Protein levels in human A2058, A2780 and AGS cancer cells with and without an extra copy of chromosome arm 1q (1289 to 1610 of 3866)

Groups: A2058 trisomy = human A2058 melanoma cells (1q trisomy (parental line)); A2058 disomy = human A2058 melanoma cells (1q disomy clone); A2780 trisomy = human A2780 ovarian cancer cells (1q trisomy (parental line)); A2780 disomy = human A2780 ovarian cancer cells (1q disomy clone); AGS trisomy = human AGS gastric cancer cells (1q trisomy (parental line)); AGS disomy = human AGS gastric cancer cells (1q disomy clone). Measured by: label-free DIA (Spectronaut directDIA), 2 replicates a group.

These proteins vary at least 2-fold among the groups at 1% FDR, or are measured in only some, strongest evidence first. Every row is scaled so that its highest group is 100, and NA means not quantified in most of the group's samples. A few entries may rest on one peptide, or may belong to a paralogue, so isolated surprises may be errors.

gene	description	A2058 trisomy	A2058 disomy	A2780 trisomy	A2780 disomy	AGS trisomy	AGS disomy
AIF1L	Allograft inflammatory factor 1-like	100	23	32	42	NA	NA
DOCK6	Dedicator of cytokinesis protein 6	45	39	22	32	93	100
RAB5C	Ras-related protein Rab-5C	81	100	33	40	42	39
MANBA	Beta-mannosidase	37	35	31	46	100	72
STAU2	Double-stranded RNA-binding protein Staufen homolog 2	73	55	100	93	34	40
ITGAV	Integrin alpha-V	37	34	57	100	25	33
POP1	Ribonucleases P/MRP protein subunit POP1	100	82	34	33	45	55
TGFBR1	TGF-beta receptor type-1	36	100	31	25	18	26
LASP1	LIM and SH3 domain protein 1	63	100	28	43	49	58
NHSL1	NHS-like protein 1	100	51	18	16	25	21
RAP2A	Ras-related protein Rap-2a	100	58	20	18	25	31
NR2C1	Nuclear receptor subfamily 2 group C member 1	100	12	64	70	9	NA
RAB8B	Ras-related protein Rab-8B	59	100	29	34	88	76
CCDC138	Coiled-coil domain-containing protein 138	15	13	100	52	46	18
LAPTM4A	Lysosomal-associated transmembrane protein 4A	42	100	83	55	23	32
SLC38A1	Sodium-coupled neutral amino acid symporter 1	23	28	71	100	42	46
RNPEP	Aminopeptidase B	45	28	39	28	100	57
NAXD	ATP-dependent (S)-NAD(P)H-hydrate dehydratase	89	100	27	30	85	85
EVPL	Envoplakin	27	22	18	20	89	100
RBM3	RNA-binding protein 3	30	30	63	72	89	100
LAMA4	Laminin subunit alpha-4	16	11	NA	100	NA	NA
SLC16A7	Monocarboxylate transporter 2	85	47	7	100	NA	NA
L3HYPDH	Trans-3-hydroxy-L-proline dehydratase	47	100	21	6	NA	NA
TOP3A	DNA topoisomerase 3-alpha	100	84	75	58	34	29
B3GAT3	Galactosylgalactosylxylosylprotein 3-beta-glucuronosyltransferase 3	72	100	66	71	26	33
FMNL2	Formin-like protein 2	72	100	32	24	29	31
ORC2	Origin recognition complex subunit 2	33	31	94	100	51	52
FERMT3	Fermitin family homolog 3	13	100	9	20	14	10
PTAR1	Protein prenyltransferase alpha subunit repeat-containing protein 1	100	61	31	23	34	30
QSOX1	Sulfhydryl oxidase 1	20	37	43	35	100	79
C3orf33	Protein C3orf33	62	48	98	100	37	19
PTCD2	Pentatricopeptide repeat-containing protein 2, mitochondrial	95	85	100	96	30	34
TMOD3	Tropomodulin-3	39	39	30	34	96	100
FREM2	FRAS1-related extracellular matrix protein 2	21	19	100	21	20	14
FAM177A1	Protein FAM177A1	34	34	43	40	93	100
ADAM10	Disintegrin and metalloproteinase domain-containing protein 10	32	38	33	29	74	100
APLP2	Amyloid beta precursor like protein 2	31	59	75	91	76	100
SERPINB6	Serpin B6	55	85	27	36	100	87
FAT1	Protocadherin Fat 1	32	42	34	31	79	100
TANC2	Protein TANC2	100	82	56	56	30	25
TYRP1	5,6-dihydroxyindole-2-carboxylic acid oxidase	8	NA	100	10	NA	NA
COL18A1	Collagen alpha-1(XVIII) chain	100	49	21	28	NA	NA
CAMK4	Calcium/calmodulin-dependent protein kinase type IV	13	13	NA	100	NA	NA
TXNDC5	Thioredoxin domain-containing protein 5	69	72	34	35	96	100
TOR2A	Torsin-2A	75	100	28	19	54	62
FOXP1	Forkhead box protein P1	16	31	31	18	100	78
HS2ST1	Heparan sulfate 2-O-sulfotransferase 1	31	34	58	51	100	59
ZNF385A	Zinc finger protein 385A	28	43	97	100	15	55
SLC31A1	High affinity copper uptake protein 1	100	52	NA	11	14	11
PNKP	Bifunctional polynucleotide phosphatase/kinase	33	35	40	37	100	91
LRPPRC	Leucine-rich PPR motif-containing protein, mitochondrial	44	36	97	100	36	38
ASAP1	Arf-GAP with SH3 domain, ANK repeat and PH domain-containing protein 1	100	91	43	41	29	38
GAA	Lysosomal alpha-glucosidase	94	100	32	36	67	88
TMEM59	Transmembrane protein 59	60	100	21	22	56	50
SH3GLB1	Endophilin-B1	34	39	33	44	100	77
CCNDBP1	Cyclin-D1-binding protein 1	52	96	27	60	74	100
IFITM2	Interferon-induced transmembrane protein 2	35	13	49	100	NA	NA
ACBD7	Acyl-CoA-binding domain-containing protein 7	16	17	88	100	NA	16
C1QTNF3	Complement C1q tumor necrosis factor-related protein 3	98	100	16	14	54	43
TTC31	Tetratricopeptide repeat protein 31	30	29	100	91	24	24
HTATIP2	Protein HTATIP2	60	85	17	16	72	100
HSP90B1	Endoplasmin	41	44	33	34	100	66
UBE2E3	Ubiquitin-conjugating enzyme E2 E3	52	62	100	78	24	18
SPTLC2	Serine palmitoyltransferase 2	24	28	28	28	100	100
UGDH	UDP-glucose 6-dehydrogenase	33	55	45	53	100	83
DCUN1D3	DCN1-like protein 3	29	46	29	29	76	100
PDCD5	Programmed cell death protein 5	31	35	78	69	89	100
CAVIN3	Caveolae-associated protein 3	21	100	14	NA	NA	13
CDK6	Cyclin-dependent kinase 6	30	34	36	NA	100	100
GTPBP8	GTP-binding protein 8	41	40	100	81	36	25
PHLDA1	Pleckstrin homology-like domain family A member 1	45	100	NA	NA	22	34
TPD52	Tumor protein D52	100	74	43	50	27	38
TMEM260	Protein O-mannosyl-transferase TMEM260	36	16	100	67	40	35
ARHGEF25	Rho guanine nucleotide exchange factor 25	64	39	100	99	36	30
EPG5	Ectopic P granules protein 5 homolog	58	100	23	30	32	41
TXN	Thioredoxin	65	77	32	33	98	100
ZMYM1	Zinc finger MYM-type protein 1	45	48	100	94	27	17
IGFBP6	Insulin-like growth factor-binding protein 6	20	14	NA	16	30	100
TLN1	Talin-1	69	100	32	32	55	65
LYPLA2	Acyl-protein thioesterase 2	72	85	33	39	92	100
NT5DC3	5'-nucleotidase domain-containing protein 3	100	48	30	37	31	35
PPIP5K1	Inositol hexakisphosphate and diphosphoinositol-pentakisphosphate kinase 1	24	16	100	84	54	42
CD81	CD81 antigen	52	100	19	22	37	57
PLA2G2A	Phospholipase A2, membrane associated	NA	78	NA	NA	100	11
SMYD4	Protein-lysine N-methyltransferase SMYD4	78	100	40	40	23	28
MAGEA1	Melanoma-associated antigen 1	70	100	10	NA	NA	NA
IFI44	Interferon-induced protein 44	18	67	18	NA	62	100
DPF3	Zinc finger protein DPF3	45	100	18	8	30	NA
GSTO1	Glutathione S-transferase omega-1	100	98	35	42	91	79
LPCAT4	Lysophospholipid acyltransferase LPCAT4	16	29	28	16	33	100
AFG2A	ATPase family gene 2 protein homolog A	91	100	50	42	35	47
PYGL	Glycogen phosphorylase, liver form	100	53	38	51	24	17
VCPIP1	Deubiquitinating protein VCPIP1	95	100	33	35	46	51
LMOD1	Leiomodin-1	18	17	83	56	100	28
ELP2	Elongator complex protein 2	82	100	56	67	32	30
PHF21A	PHD finger protein 21A	38	26	100	76	27	23
APBA2	Amyloid-beta A4 precursor protein-binding family A member 2	69	15	100	83	NA	NA
IFIH1	Interferon-induced helicase C domain-containing protein 1	19	24	34	24	57	100
PROSER2	Proline and serine-rich protein 2	16	25	22	25	70	100
GMFB	Glia maturation factor beta	39	32	39	41	100	93
RRAS2	Ras-related protein R-Ras2	30	39	58	49	75	100
MAP2K6	Dual specificity mitogen-activated protein kinase kinase 6	57	37	100	72	25	60
PRKCB	Protein kinase C beta type	40	100	30	37	21	13
ME2	NAD-dependent malic enzyme, mitochondrial	100	54	98	97	36	38
ASB15	Ankyrin repeat and SOCS box protein 15	41	20	NA	NA	84	100
DHFR	Dihydrofolate reductase	52	47	100	76	38	31
ANKRD40	Ankyrin repeat domain-containing protein 40	66	65	93	100	30	31
BROX	BRO1 domain-containing protein BROX	62	46	35	27	100	52
PRKCI	Protein kinase C iota type	34	43	50	55	100	87
APBA1	Amyloid-beta A4 precursor protein-binding family A member 1	38	100	NA	29	38	78
AHCYL1	S-adenosylhomocysteine hydrolase-like protein 1	78	62	40	100	33	34
RPRD1A	Regulation of nuclear pre-mRNA domain-containing protein 1A	59	37	100	83	39	32
FAM3C	Protein FAM3C	88	100	30	32	50	58
EIF4A2	Eukaryotic initiation factor 4A-II	22	38	53	100	83	91
STRBP	Spermatid perinuclear RNA-binding protein	47	29	69	76	80	100
GM2A	Ganglioside GM2 activator	21	22	21	36	67	100
ZCCHC8	Zinc finger CCHC domain-containing protein 8	35	40	76	100	59	52
PAG1	Phosphoprotein associated with glycosphingolipid-enriched microdomains 1	100	93	NA	NA	NA	14
SPR	Sepiapterin reductase	92	100	31	39	79	76
HUWE1	E3 ubiquitin-protein ligase HUWE1	100	98	83	87	36	37
DVL3	Segment polarity protein dishevelled homolog DVL-3	22	26	47	33	75	100
L2HGDH	L-2-hydroxyglutarate dehydrogenase, mitochondrial	54	34	88	100	70	80
UBL3	Ubiquitin-like protein 3	100	50	23	26	22	21
IGSF3	Immunoglobulin superfamily member 3	100	51	28	15	39	57
PLCH1	1-phosphatidylinositol 4,5-bisphosphate phosphodiesterase eta-1	43	49	36	36	100	66
SPTAN1	Spectrin alpha chain, non-erythrocytic 1	37	33	41	61	97	100
HEXB	Beta-hexosaminidase subunit beta	92	72	35	51	88	100
ANKIB1	Ankyrin repeat and IBR domain-containing protein 1	75	100	29	45	34	34
RTTN	Rotatin	100	92	89	96	NA	16
TSEN2	tRNA-splicing endonuclease subunit Sen2	58	56	100	93	39	30
NOTCH2	Neurogenic locus notch homolog protein 2	56	100	61	56	23	39
IQGAP3	Ras GTPase-activating-like protein IQGAP3	56	54	35	33	100	71
TAP1	Antigen peptide transporter 1	39	67	22	36	64	100
PSMB8	Proteasome subunit beta type-8	61	100	NA	18	61	35
PNP	Purine nucleoside phosphorylase	31	38	34	51	80	100
P3H1	Prolyl 3-hydroxylase 1	95	100	82	84	36	47
IFNGR1	Interferon gamma receptor 1	27	100	12	14	36	37
RAD51	DNA repair protein RAD51 homolog 1	31	34	85	79	90	100
CIB1	Calcium and integrin-binding protein 1	51	46	24	43	100	97
LAMC1	Laminin subunit gamma-1	64	37	38	43	93	100
ARID3A	AT-rich interactive domain-containing protein 3A	8	10	90	100	26	38
PPDPF	Pancreatic progenitor cell differentiation and proliferation factor	33	28	56	55	100	100
UBE2H	Ubiquitin-conjugating enzyme E2 H	73	72	30	41	71	100
DOCK5	Dedicator of cytokinesis protein 5	29	41	28	25	100	100
RIDA	2-iminobutanoate/2-iminopropanoate deaminase	59	48	84	100	32	46
CLIC1	Chloride intracellular channel protein 1	65	90	32	34	86	100
EFHD2	EF-hand domain-containing protein D2	60	100	31	32	48	49
DAG1	Dystroglycan 1	42	29	100	61	48	58
MKRN3	E3 ubiquitin-protein ligase makorin-3	29	12	98	100	43	54
LSS	Lanosterol synthase	34	26	43	29	68	100
SLC44A2	Choline transporter-like protein 2	NA	NA	NA	16	63	100
ACY1	Aminoacylase-1	86	100	29	36	93	77
CRELD1	Protein disulfide isomerase CRELD1	18	28	33	42	71	100
PDIA4	Protein disulfide-isomerase A4	42	50	35	32	100	49
DDAH1	N(G),N(G)-dimethylarginine dimethylaminohydrolase 1	38	34	35	42	64	100
COA6	Cytochrome c oxidase assembly factor 6 homolog	100	76	53	39	29	24
ITFG1	T-cell immunomodulatory protein	37	27	32	46	82	100
HECTD1	E3 ubiquitin-protein ligase HECTD1	37	43	45	47	100	92
VIL1	Villin-1	26	17	20	21	100	86
KIF14	Kinesin-like protein KIF14	74	62	100	58	53	34
SYNJ1	Synaptojanin-1	100	63	28	27	30	33
TENM3	Teneurin-3	35	30	61	29	76	100
NT5C	5'(3')-deoxyribonucleotidase, cytosolic type	71	100	54	60	37	32
ZNHIT2	Zinc finger HIT domain-containing protein 2	92	100	60	50	43	35
GNAS	Guanine nucleotide-binding protein G(s) subunit alpha isoforms short	45	48	34	32	93	100
CCDC9B	Coiled-coil domain-containing protein 9B	46	62	27	27	84	100
C14orf119	Uncharacterized protein C14orf119	57	71	30	40	89	100
FAM111B	Serine protease FAM111B	66	41	35	22	100	94
PRXL2A	Peroxiredoxin-like 2A	100	73	55	54	NA	14
DPM3	Dolichol-phosphate mannosyltransferase subunit 3	87	100	50	62	30	29
GLUL	Glutamine synthetase	19	16	NA	14	100	NA
SEC14L1	SEC14-like protein 1	30	38	60	100	25	28
BIN1	Myc box-dependent-interacting protein 1	100	97	29	40	67	59
HYCC1	Hyccin	95	100	66	74	30	19
SMC6	Structural maintenance of chromosomes protein 6	33	35	100	99	56	57
VASP	Vasodilator-stimulated phosphoprotein	24	38	31	41	69	100
SLC66A3	Solute carrier family 66 member 3	100	68	48	61	29	38
MICALL2	MICAL-like protein 2	83	100	13	14	48	43
PPIP5K2	Inositol hexakisphosphate and diphosphoinositol-pentakisphosphate kinase 2	73	60	100	72	43	33
TAX1BP1	Tax1-binding protein 1	85	100	29	42	75	77
CBX2	Chromobox protein homolog 2	35	27	100	78	39	31
KDELR1	ER lumen protein-retaining receptor 1	38	44	22	45	100	78
SCRN2	Secernin-2	95	100	37	69	35	25
APOD	Apolipoprotein D	100	62	NA	NA	NA	14
SLC9A8	Sodium/hydrogen exchanger 8	44	54	18	NA	100	88
GAS2L1	GAS2-like protein 1	40	100	81	86	32	31
PRKACA	cAMP-dependent protein kinase catalytic subunit alpha	100	79	93	94	36	34
RMI1	RecQ-mediated genome instability protein 1	67	51	100	61	23	26
CREM	cAMP-responsive element modulator	100	51	18	27	20	33
IGF2R	Cation-independent mannose-6-phosphate receptor	75	100	49	61	31	48
ANKRD50	Ankyrin repeat domain-containing protein 50	69	100	45	42	16	20
CYB5R3	NADH-cytochrome b5 reductase 3	52	100	31	24	45	66
MAPRE2	Microtubule-associated protein RP/EB family member 2	100	72	60	42	29	32
GRN	Progranulin	51	100	23	44	69	67
TBCE	Tubulin-specific chaperone E	56	37	100	70	49	31
ADGRG6	Adhesion G-protein coupled receptor G6	100	70	NA	17	11	12
IBA57	Iron-sulfur cluster assembly factor IBA57, mitochondrial	52	41	33	32	100	85
PKM	Pyruvate kinase PKM	72	100	32	32	90	92
HSD17B7	3-keto-steroid reductase/17-beta-hydroxysteroid dehydrogenase 7	61	54	100	79	43	13
SPAG9	C-Jun-amino-terminal kinase-interacting protein 4	35	37	47	54	80	100
RBKS	Ribokinase	32	38	88	100	38	31
LRCH3	DISP complex protein LRCH3	72	41	97	100	37	28
UQCC5	Ubiquinol-cytochrome c reductase complex assembly factor 5	56	37	99	100	28	33
IRF2BPL	Probable E3 ubiquitin-protein ligase IRF2BPL	65	73	61	100	31	36
CAT	Catalase	100	68	35	45	93	72
PHLDB3	Pleckstrin homology-like domain family B member 3	NA	16	46	70	65	100
GBA1	Lysosomal acid glucosylceramidase	100	64	34	35	63	47
ESD	S-formylglutathione hydrolase	100	87	76	81	35	33
RSAD2	S-adenosylmethionine-dependent nucleotide dehydratase RSAD2	NA	NA	NA	NA	20	100
PHPT1	14 kDa phosphohistidine phosphatase	23	29	23	30	100	91
DNAL1	Dynein axonemal light chain 1	31	13	64	100	75	61
TACC1	Transforming acidic coiled-coil-containing protein 1	78	89	32	38	96	100
KDM5C	Lysine-specific demethylase 5C	40	32	100	95	44	41
OBSL1	Obscurin-like protein 1	57	47	94	100	11	33
BIN3	Bridging integrator 3	77	100	34	33	43	38
DOP1A	Protein DOP1A	16	10	31	95	84	100
SYNGR3	Synaptogyrin-3	NA	23	36	100	32	36
SYNE3	Nesprin-3	33	100	13	NA	NA	NA
TWIST1	Twist-related protein 1	100	NA	26	13	NA	72
AP1M2	AP-1 complex subunit mu-2	56	25	100	92	35	26
POR	NADPH--cytochrome P450 reductase	22	22	50	37	95	100
TANC1	Protein TANC1	75	57	40	35	100	73
SPRED1	Sprouty-related, EVH1 domain-containing protein 1	100	87	32	24	31	33
CENPB	Major centromere autoantigen B	87	100	43	29	47	43
MT-CYB	Cytochrome b	82	54	100	98	33	28
TATDN2	3'-5' RNA nuclease TATDN2	23	NA	100	72	10	NA
FASTKD2	FAST kinase domain-containing protein 2, mitochondrial	100	93	85	91	42	34
DUS1L	tRNA-dihydrouridine(16/17) synthase [NAD(P)(+)]-like	24	46	87	100	41	32
POMGNT1	Protein O-linked-mannose beta-1,2-N-acetylglucosaminyltransferase 1	87	100	82	51	29	20
PRKCZ	Protein kinase C zeta type	27	21	41	44	100	86
CFL2	Cofilin-2	87	100	71	89	35	41
AGPAT2	1-acyl-sn-glycerol-3-phosphate acyltransferase beta	33	46	21	20	73	100
CCDC91	Coiled-coil domain-containing protein 91	52	68	13	NA	100	73
ZNF131	Zinc finger protein 131	51	100	45	12	16	26
FUT11	GDP-fucose protein O-fucosyltransferase 4	34	58	94	100	19	82
SYTL2	Synaptotagmin-like protein 2	64	84	NA	NA	100	28
TSEN15	tRNA-splicing endonuclease subunit Sen15	36	23	100	67	60	52
LDB1	LIM domain-binding protein 1	40	31	90	100	38	30
CPT1A	Carnitine O-palmitoyltransferase 1, liver isoform	23	34	46	42	94	100
GDA	Guanine deaminase	47	28	39	21	100	38
AMPD2	AMP deaminase 2	79	100	87	83	45	36
FNDC3B	Fibronectin type III domain-containing protein 3B	48	100	24	19	41	67
RPRD2	Regulation of nuclear pre-mRNA domain-containing protein 2	61	32	100	64	69	38
KPNA5	Importin subunit alpha-6	50	27	100	77	29	55
MGLL	Monoglyceride lipase	15	36	NA	NA	96	100
SEC24D	Protein transport protein Sec24D	61	100	27	39	58	59
YOD1	Ubiquitin thioesterase OTU1	64	30	100	75	50	37
CTSA	Lysosomal protective protein	64	52	33	51	100	98
SRGAP1	SLIT-ROBO Rho GTPase-activating protein 1	81	58	20	12	73	100
ARHGDIB	Rho GDP-dissociation inhibitor 2	95	100	35	27	20	14
RGS20	Regulator of G-protein signaling 20	33	13	55	100	NA	NA
PHKG2	Phosphorylase b kinase gamma catalytic chain, liver/testis isoform	100	82	86	84	29	39
TDRP	Testis development-related protein	NA	10	100	94	NA	NA
DTL	Denticleless protein homolog	53	34	100	66	35	28
NBEA	Neurobeachin	90	93	65	16	100	74
CTDSPL2	CTD small phosphatase-like protein 2	48	37	100	69	40	33
ERCC1	DNA excision repair protein ERCC-1	81	74	100	94	34	35
ERAL1	GTPase Era, mitochondrial	51	36	100	85	48	42
SASH1	SAM and SH3 domain-containing protein 1	100	36	15	13	10	15
SRBD1	S1 RNA-binding domain-containing protein 1	35	51	100	99	31	34
ASL	Argininosuccinate lyase	36	63	35	54	90	100
DGLUCY	D-glutamate cyclase, mitochondrial	100	93	62	64	20	NA
CMAS	N-acylneuraminate cytidylyltransferase	43	47	33	35	92	100
RERE	Arginine-glutamic acid dipeptide repeats protein	21	22	100	55	41	39
ERBB2	Receptor tyrosine-protein kinase erbB-2	44	25	69	56	100	98
SOWAHC	Ankyrin repeat domain-containing protein SOWAHC	37	46	44	47	90	100
ANKRD52	Serine/threonine-protein phosphatase 6 regulatory ankyrin repeat subunit C	100	70	80	77	30	21
RGL2	Ral guanine nucleotide dissociation stimulator-like 2	68	100	22	16	27	27
DENND6A	Protein DENND6A	15	100	30	33	27	25
PPFIBP1	Liprin-beta-1	81	100	34	38	41	55
BMPR1A	Bone morphogenetic protein receptor type-1A	42	44	100	87	21	27
TBC1D13	TBC1 domain family member 13	100	89	76	82	32	35
GIPC3	PDZ domain-containing protein GIPC3	71	100	22	11	NA	NA
EIF4EBP1	Eukaryotic translation initiation factor 4E-binding protein 1	100	71	75	70	26	28
SYNJ2BP	Synaptojanin-2-binding protein	54	66	30	34	79	100
PRKD3	Serine/threonine-protein kinase D3	67	28	68	100	24	22
PPM1F	Protein phosphatase 1F	90	100	45	49	29	35
NAPA	Alpha-soluble NSF attachment protein	61	49	37	44	85	100
METTL3	N(6)-adenosine-methyltransferase catalytic subunit METTL3	35	32	71	100	65	53
LMAN1	Protein ERGIC-53	58	100	80	66	34	39
DNAJC3	DnaJ homolog subfamily C member 3	52	51	35	32	100	70
NUMB	Protein numb homolog	36	43	37	43	86	100
HERC5	E3 ISG15--protein ligase HERC5	23	24	100	9	NA	NA
SNX11	Sorting nexin-11	100	86	67	67	31	33
ELOVL4	Very long chain fatty acid elongase 4	18	18	100	89	NA	NA
AAMDC	Mth938 domain-containing protein	34	36	38	34	70	100
CHCHD6	MICOS complex subunit MIC25	31	34	71	84	93	100
WDR54	WD repeat-containing protein 54	33	39	84	100	32	30
FGF2	Fibroblast growth factor 2	15	44	84	100	12	NA
LMNB2	Lamin-B2	32	39	100	84	72	74
ENTPD4	Ectonucleoside triphosphate diphosphohydrolase 4	47	38	41	33	94	100
FLVCR2	Choline/ethanolamine transporter FLVCR2	NA	NA	27	23	38	100
GPX4	Phospholipid hydroperoxide glutathione peroxidase GPX4	36	40	55	57	100	94
TSPAN13	Tetraspanin-13	72	71	16	19	67	100
PITPNM1	Membrane-associated phosphatidylinositol transfer protein 1	32	44	28	59	100	92
GMNN	Geminin	100	64	49	31	42	43
SLC25A33	Solute carrier family 25 member 33	53	39	100	93	29	28
TLN2	Talin-2	36	43	98	100	90	70
PGAP4	GPI-N-acetylgalactosamine transferase PGAP4	20	27	75	100	37	31
TAF1A	TATA box-binding protein-associated factor RNA polymerase I subunit A	100	85	92	100	50	31
AIDA	Axin interactor, dorsalization-associated protein	36	32	100	75	68	51
HSD17B4	Peroxisomal multifunctional enzyme type 2	51	48	35	38	100	83
ZC3H15	Zinc finger CCCH domain-containing protein 15	36	36	71	100	42	49
SCAMP4	Secretory carrier-associated membrane protein 4	29	35	96	100	28	20
HAX1	HCLS1-associated protein X-1	94	71	100	74	38	35
PISD	Phosphatidylserine decarboxylase proenzyme, mitochondrial	35	49	31	36	61	100
CASP7	Caspase-7	35	44	33	30	100	80
KDM1A	Lysine-specific histone demethylase 1A	45	36	100	83	64	58
AACS	Acetoacetyl-CoA synthetase	68	64	38	46	100	99
YKT6	Synaptobrevin homolog YKT6	86	100	37	43	47	58
ARL6IP1	ADP-ribosylation factor-like protein 6-interacting protein 1	61	100	25	29	54	78
PIAS3	E3 SUMO-protein ligase PIAS3	26	15	100	62	45	29
TOM1L2	TOM1-like protein 2	48	57	26	46	71	100
ZNF672	Zinc finger protein 672	64	27	100	73	51	36
CHD1L	Chromodomain-helicase-DNA-binding protein 1-like	61	36	100	60	41	37
CD99L2	CD99 antigen-like protein 2	100	62	100	91	22	21
MTMR4	Phosphatidylinositol-3,5-bisphosphate 3-phosphatase MTMR4	62	55	88	100	81	27
SH3BP1	SH3 domain-binding protein 1	81	89	86	100	33	38
TET2	Methylcytosine dioxygenase TET2	13	13	100	61	17	15
AMOTL2	Angiomotin-like protein 2	23	37	86	100	72	66
TTC27	Tetratricopeptide repeat protein 27	44	47	100	99	37	39
DDX17	Probable ATP-dependent RNA helicase DDX17	43	36	80	75	100	86